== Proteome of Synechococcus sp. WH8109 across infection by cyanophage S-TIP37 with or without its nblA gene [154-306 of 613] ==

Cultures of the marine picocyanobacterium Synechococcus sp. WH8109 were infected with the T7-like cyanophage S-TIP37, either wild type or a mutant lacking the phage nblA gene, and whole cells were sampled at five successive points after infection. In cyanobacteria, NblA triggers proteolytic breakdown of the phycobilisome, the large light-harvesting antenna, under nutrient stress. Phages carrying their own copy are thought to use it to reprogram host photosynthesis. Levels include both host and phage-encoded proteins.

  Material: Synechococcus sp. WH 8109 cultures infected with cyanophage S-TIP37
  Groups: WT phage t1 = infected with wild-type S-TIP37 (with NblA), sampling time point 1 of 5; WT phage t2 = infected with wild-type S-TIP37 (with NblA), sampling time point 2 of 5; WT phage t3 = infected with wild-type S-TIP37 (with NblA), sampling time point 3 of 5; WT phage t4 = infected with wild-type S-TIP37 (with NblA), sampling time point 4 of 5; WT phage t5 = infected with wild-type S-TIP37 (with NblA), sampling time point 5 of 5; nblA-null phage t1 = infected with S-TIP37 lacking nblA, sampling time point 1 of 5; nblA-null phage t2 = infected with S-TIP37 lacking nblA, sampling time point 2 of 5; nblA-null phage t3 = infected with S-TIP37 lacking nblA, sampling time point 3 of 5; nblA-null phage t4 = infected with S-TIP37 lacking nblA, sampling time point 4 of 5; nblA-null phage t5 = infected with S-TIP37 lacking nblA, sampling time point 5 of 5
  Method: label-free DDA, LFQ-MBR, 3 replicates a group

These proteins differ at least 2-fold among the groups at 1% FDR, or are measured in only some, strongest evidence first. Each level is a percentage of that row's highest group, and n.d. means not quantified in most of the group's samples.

gene,protein,WT phage t1,WT phage t2,WT phage t3,WT phage t4,WT phage t5,nblA-null phage t1,nblA-null phage t2,nblA-null phage t3,nblA-null phage t4,nblA-null phage t5
Syncc8109_1463,Putative ABC transporter component,30,36,51,72,100,28,35,43,36,38
psbE,Cytochrome b559 subunit alpha,17,22,34,51,100,16,28,29,27,26
Syncc8109_0139,Serine/threonine protein kinase,16,8,49,91,100,12,20,32,38,32
Syncc8109_0177,Putative glycosyltransferase,20,23,48,60,100,22,25,34,31,33
psbA,Photosystem II D1 protein,n.d.,n.d.,14,30,100,n.d.,8,13,9,11
Syncc8109_2634,,20,20,33,63,100,20,24,32,28,29
Syncc8109_0064,Putative amidase enhancer,11,10,28,61,100,n.d.,12,15,19,15
Syncc8109_1540,Uncharacterized protein,16,15,28,57,100,15,20,25,27,24
psaD,Photosystem I reaction center subunit II,28,33,48,60,100,27,36,43,41,39
Syncc8109_0674,Lipopolysaccharide assembly protein A domain-containing protein,17,19,32,58,100,13,25,26,21,21
Syncc8109_0105,Uncharacterized protein,29,31,43,67,100,27,31,36,36,36
Syncc8109_2198,Uncharacterized protein,21,19,39,59,100,26,27,26,33,30
Syncc8109_0853,Uncharacterized protein,11,4,26,58,100,n.d.,9,18,14,28
Syncc8109_0061,Uncharacterized protein,23,26,36,60,100,22,26,28,28,26
cpcL,,22,24,37,69,100,18,28,31,27,29
recQ,ATP-dependent DNA helicase RecQ,n.d.,14,30,49,100,8,10,n.d.,16,17
Syncc8109_0682,"Transcriptional regulator, XRE family",31,48,75,100,95,27,45,61,61,56
Syncc8109_1715,Glycosyltransferase 2-like domain-containing protein,15,19,35,71,100,19,25,34,30,29
Syncc8109_0086,N-acetyltransferase domain-containing protein,27,32,53,71,100,21,38,41,40,33
Syncc8109_2337,Uncharacterized protein,n.d.,7,25,45,100,12,16,20,18,17
Syncc8109_0865,Thylakoid membrane protein,25,25,38,65,100,25,29,36,34,36
STIP37_45,Uncharacterized protein,n.d.,n.d.,32,82,100,n.d.,6,16,11,5
Syncc8109_2312,Uncharacterized protein,n.d.,n.d.,13,34,100,n.d.,6,11,n.d.,n.d.
Syncc8109_2539,Uncharacterized protein,68,69,45,16,27,58,77,100,93,94
Syncc8109_2000,AhpC/TSA antioxidant enzyme domain-containing protein,26,25,45,84,100,27,33,40,44,39
Syncc8109_1684,"L,D-TPase catalytic domain-containing protein",10,6,33,60,100,15,19,32,32,29
Syncc8109_1767,Uncharacterized protein,9,8,15,41,100,11,19,21,28,12
STIP37_35,Scaffold protein,n.d.,13,49,100,69,n.d.,29,33,46,31
Syncc8109_0417,N-acetylmuramoyl-L-alanine amidase,30,32,59,72,100,26,37,50,43,40
psbA2,Photosystem II protein D1,21,7,36,62,100,30,58,76,68,50
Syncc8109_2525,DUF3352 domain-containing protein,18,21,46,73,100,25,29,30,30,28
glnQ,,26,30,44,65,100,26,33,38,37,36
Syncc8109_2565,,24,26,34,74,100,30,37,38,42,40
Syncc8109_1064,Uncharacterized protein,17,16,22,51,100,21,22,29,30,26
drrA,,30,30,49,68,100,28,34,39,40,38
Syncc8109_1476,Generic methyl-transferase,37,39,57,77,100,33,34,30,30,27
Syncc8109_2293,DUF2808 domain-containing protein,37,31,67,86,100,30,44,49,51,47
Syncc8109_2344,Uncharacterized protein,14,16,23,45,100,14,23,27,22,25
Syncc8109_1247,FAD-binding domain-containing protein,22,24,41,72,100,23,28,43,36,32
crtR,Beta-carotene hydroxylase,16,11,52,100,95,16,26,23,33,31
Syncc8109_0422,Lipid A disaccharide synthetase-like protein,23,23,38,75,100,24,29,34,35,33
Syncc8109_2484,,34,27,42,79,100,35,34,34,39,41
Syncc8109_0144,DUF3188 domain-containing protein,23,21,31,60,100,20,26,26,27,29
Syncc8109_1892,Putative glycosyltransferase,29,28,44,79,100,25,34,41,38,38
Syncc8109_0753,Acclimation of photosynthesis to environment protein,30,35,52,69,100,28,36,39,43,38
Syncc8109_0055,Peptidoglycan glycosyltransferase,8,11,21,41,100,9,n.d.,22,17,24
petA,Cytochrome f,21,25,49,57,100,16,22,29,26,30
Syncc8109_1085,Chromophore lyase CpcS/CpeS,9,n.d.,91,79,100,17,43,93,64,45
STIP37_6,Uncharacterized protein,73,45,26,16,46,100,50,39,40,40
Syncc8109_2045,Putative beta-lactamase family protein,26,27,45,63,100,25,33,39,37,34
sppA,"Signal peptide peptidase SppA, 36K type",27,30,45,67,100,28,35,36,38,40
Syncc8109_0330,Phosphodiester glycosidase domain-containing protein,41,39,70,98,100,35,45,58,56,51
Syncc8109_2689,DUF4278 domain-containing protein,22,29,48,69,100,29,42,41,43,43
Syncc8109_1444,,30,32,42,62,100,29,30,35,35,37
Syncc8109_0769,Signal peptidase I,16,18,32,70,100,20,24,26,27,25
Syncc8109_2628,DUF4878 domain-containing protein,29,29,42,56,100,19,25,29,33,34
Syncc8109_2232,Uncharacterized protein,32,30,49,83,100,31,40,49,46,39
atpF,ATP synthase subunit b,26,34,41,60,100,25,32,31,31,32
Syncc8109_1075,Putative phycobilisome linker polypeptide,20,18,32,57,100,22,18,25,27,28
Syncc8109_2468,Glycosyltransferase RgtA/B/C/D-like domain-containing protein,10,12,26,53,100,8,12,15,20,33
Syncc8109_1251,Polysaccharide pyruvyl transferase domain-containing protein,18,17,26,51,100,18,28,28,23,27
secE,Protein translocase subunit SecE,27,29,45,59,100,21,29,39,34,29
Syncc8109_0091,Putative transporter component,25,32,45,67,100,20,33,36,37,32
Syncc8109_1041,Phosphoglycerate mutase family protein,22,15,33,65,100,26,26,34,41,37
Syncc8109_1550,"HAD-superfamily hydrolase subfamily IA, variant 3",98,87,64,53,22,100,72,46,48,56
ndhH,NAD(P)H-quinone oxidoreductase subunit H,28,33,47,69,100,30,38,40,42,39
Syncc8109_0637,YdbS-like PH domain-containing protein,27,29,49,75,100,25,32,38,36,38
psbF,Cytochrome b559 subunit beta,25,29,44,63,100,22,32,37,31,33
Syncc8109_2315,Uncharacterized protein,13,n.d.,42,66,100,22,20,30,34,36
Syncc8109_1461,,38,37,54,77,100,35,43,48,46,49
Syncc8109_0060,Uncharacterized protein,22,20,32,56,100,24,33,32,34,35
Syncc8109_0659,Twin-arginine translocation pathway signal,22,22,52,75,100,26,41,43,43,37
csoS3,Carboxysome shell carbonic anhydrase,39,43,67,89,100,42,59,70,67,64
Syncc8109_1462,DevC protein,n.d.,n.d.,15,36,100,n.d.,10,9,13,9
som,Putative porin,28,31,30,44,100,34,36,30,37,35
Syncc8109_2500,Iron-sulfur protein Ycf34,63,46,n.d.,n.d.,n.d.,94,100,n.d.,4,n.d.
Syncc8109_1314,Sigma factor SigF,33,35,60,70,100,35,46,46,46,50
petC,Cytochrome b6-f complex iron-sulfur subunit,38,39,61,73,100,34,45,53,53,48
csoS2,Putative carboxysome structural peptide CsoS2,37,44,72,92,100,44,60,72,71,61
Syncc8109_0258,Organic solvent tolerance protein OstA,37,35,42,66,100,35,36,37,38,28
Syncc8109_1175,Phospholipid/glycerol acyltransferase,35,33,60,86,100,27,34,46,47,45
psbL,Photosystem II reaction center protein L,17,22,35,53,100,17,29,30,26,22
Syncc8109_0398,Cyanobacterial aminoacyl-tRNA synthetase CAAD domain-containing protein,26,25,35,54,100,21,30,33,24,25
Syncc8109_1043,Uncharacterized protein,100,21,n.d.,n.d.,n.d.,77,23,28,38,53
hli7,Putative high light inducible protein,26,27,43,65,100,23,32,32,37,35
Syncc8109_1130,Uncharacterized protein,100,52,53,61,35,77,41,19,25,27
Syncc8109_0322,Putative sterol-C-methyltransferase,21,24,38,61,100,21,25,26,31,30
Syncc8109_1184,Uncharacterized protein,43,58,43,20,16,44,71,100,95,90
urtC,Putative membrane protein of ABC transport system,n.d.,n.d.,18,49,100,n.d.,n.d.,11,n.d.,n.d.
Syncc8109_2405,Bacteriophage-like protein,27,28,47,69,100,34,30,46,41,33
urtE,Putative ATP-binding subunit of urea ABC transport system,35,38,48,77,100,39,43,52,47,45
Syncc8109_1988,Putative methyltransferase,28,32,47,69,100,29,32,40,44,40
STIP37_10,MarR family transcriptional regulator,25,35,66,76,100,45,72,82,90,80
txlA,Thioredoxin-like protein TxlA,18,17,34,56,100,20,21,27,24,22
Syncc8109_0484,YtxH domain-containing protein,24,30,35,54,100,22,18,23,23,26
Syncc8109_2208,Outer envelope membrane protein-like protein,32,34,46,64,100,30,35,40,39,38
STIP37_15,Uncharacterized protein,29,90,69,47,55,56,100,96,96,87
Syncc8109_1265,Phosphate transport system permease protein 1,30,32,45,69,100,33,39,45,43,42
abrB,Transcriptional regulator AbrB,96,50,45,48,38,100,38,32,31,35
Syncc8109_1879,Cell division protein FtsQ,20,26,43,56,100,22,20,26,29,33
Syncc8109_2210,Uncharacterized protein,34,32,55,88,100,35,40,44,51,52
Syncc8109_1182,Uncharacterized protein,n.d.,n.d.,n.d.,67,100,8,n.d.,n.d.,n.d.,n.d.
hli8,Putative high light inducible protein,31,35,41,75,100,27,27,32,33,36
Syncc8109_1534,,8,11,39,58,100,36,17,26,21,18
Syncc8109_1252,,27,31,39,66,100,27,33,40,40,35
ndhK,NAD(P)H-quinone oxidoreductase subunit K,39,44,52,69,100,38,45,52,52,48
Syncc8109_0764,Uncharacterized protein,18,23,37,60,100,22,32,14,26,18
Syncc8109_1143,Uncharacterized protein,22,25,40,60,100,23,26,33,26,30
Syncc8109_0165,Galactose mutarotase,82,47,21,41,35,100,52,24,36,38
Syncc8109_1280,N-acetylmuramoyl-L-alanine amidase,32,34,55,90,100,34,45,50,48,41
Syncc8109_0916,Uncharacterized protein,100,33,29,26,15,81,37,26,31,38
psaL,Photosystem I reaction center subunit XI,14,16,24,58,100,21,25,21,22,24
Syncc8109_0493,Phosphate-binding protein,11,8,19,58,100,23,22,25,29,21
Syncc8109_1561,Uncharacterized protein,n.d.,n.d.,n.d.,n.d.,100,6,n.d.,n.d.,n.d.,n.d.
coxB,Cytochrome c oxidase subunit 2,n.d.,n.d.,39,72,100,n.d.,16,25,22,20
dnaJ,Chaperone protein DnaJ,44,53,73,100,91,40,55,66,63,59
Syncc8109_1788,Photosystem I assembly protein Ycf4,17,21,38,68,100,11,n.d.,n.d.,n.d.,28
Syncc8109_0199,Putative gluconeogenesis factor,n.d.,n.d.,18,36,100,n.d.,12,17,27,25
hemN,Heme chaperone HemW,6,11,100,n.d.,n.d.,8,12,39,51,18
Syncc8109_1639,Putative transcriptional regulator,36,32,49,70,100,34,41,44,41,39
Syncc8109_1012,HTH cro/C1-type domain-containing protein,35,39,69,95,100,29,36,46,50,47
phoR,histidine kinase,23,25,43,72,100,28,22,37,33,36
rub,Putative rubredoxin,18,20,27,30,100,12,20,28,17,27
malQ,4-alpha-glucanotransferase,37,39,70,100,98,37,52,66,58,53
Syncc8109_0481,Uncharacterized protein,100,62,45,47,17,64,35,20,21,39
Syncc8109_1848,ARC6 IMS domain-containing protein,33,39,45,62,100,28,44,43,44,44
Syncc8109_0344,HEAT repeat domain-containing protein,38,42,53,70,100,40,50,51,50,49
murG,UDP-N-acetylglucosamine--N-acetylmuramyl-(pentapeptide) pyrophosphoryl-undecaprenol N-acetylglucosamine transferase,24,25,35,56,100,27,22,30,26,29
Syncc8109_2498,DUF218 domain-containing protein,26,28,43,74,100,25,34,42,44,41
Syncc8109_2404,PDZ/DHR/GLGF protein,43,44,75,100,95,41,54,60,57,59
Syncc8109_2691,DUF1028 domain-containing protein,90,56,16,58,n.d.,100,61,41,70,93
Syncc8109_0939,Uncharacterized protein,100,80,84,61,30,98,55,38,28,24
Syncc8109_0120,"Type II alternative RNA polymerase sigma factor, sigma-70 family",68,38,24,17,45,100,55,53,59,59
Syncc8109_2762,Protein kinase domain-containing protein,26,26,42,67,100,23,31,36,34,39
Syncc8109_0731,Peptidase M41 domain-containing protein,32,38,73,100,93,34,47,54,48,51
Syncc8109_2079,Uncharacterized protein,14,n.d.,n.d.,n.d.,n.d.,18,100,72,84,45
Syncc8109_1330,Cofactor assembly of complex C subunit B,18,18,n.d.,79,100,21,n.d.,36,32,35
Syncc8109_1044,Uncharacterized protein,97,85,50,40,34,100,77,66,83,83
Syncc8109_1982,Periplasmic binding protein,16,22,50,64,100,10,31,36,28,25
Syncc8109_1744,Uncharacterized protein,18,n.d.,47,100,98,27,29,39,28,25
Syncc8109_1958,BMC circularly permuted domain-containing protein,41,48,70,90,100,43,58,70,69,69
Syncc8109_0830,Tat pathway signal protein,29,37,48,83,100,34,39,51,49,38
Syncc8109_2464,Lipid-A-disaccharide synthase,17,16,30,64,100,21,21,28,22,28
Ycf4,Photosystem I assembly protein Ycf4,20,24,35,48,100,19,21,22,21,24
lepB,Signal peptidase I,23,23,42,73,100,25,32,29,28,27
Syncc8109_0159,Uncharacterized protein,46,38,48,73,58,39,19,39,51,100
rpoD,RNA polymerase sigma factor SigA,100,68,62,58,44,87,49,37,40,41
Syncc8109_1826,Uncharacterized protein,73,71,51,18,n.d.,44,51,100,85,93
argD,Acetylornithine aminotransferase,31,31,43,73,100,35,37,41,41,42
Syncc8109_0716,MAPEG family protein,n.d.,n.d.,13,20,100,n.d.,n.d.,14,11,18
Syncc8109_2724,Ferredoxin--nitrite reductase,36,42,75,99,100,37,52,73,78,85
Syncc8109_2630,Uncharacterized protein,26,29,40,61,100,23,35,42,43,39
futC,,47,51,67,96,100,50,58,67,65,63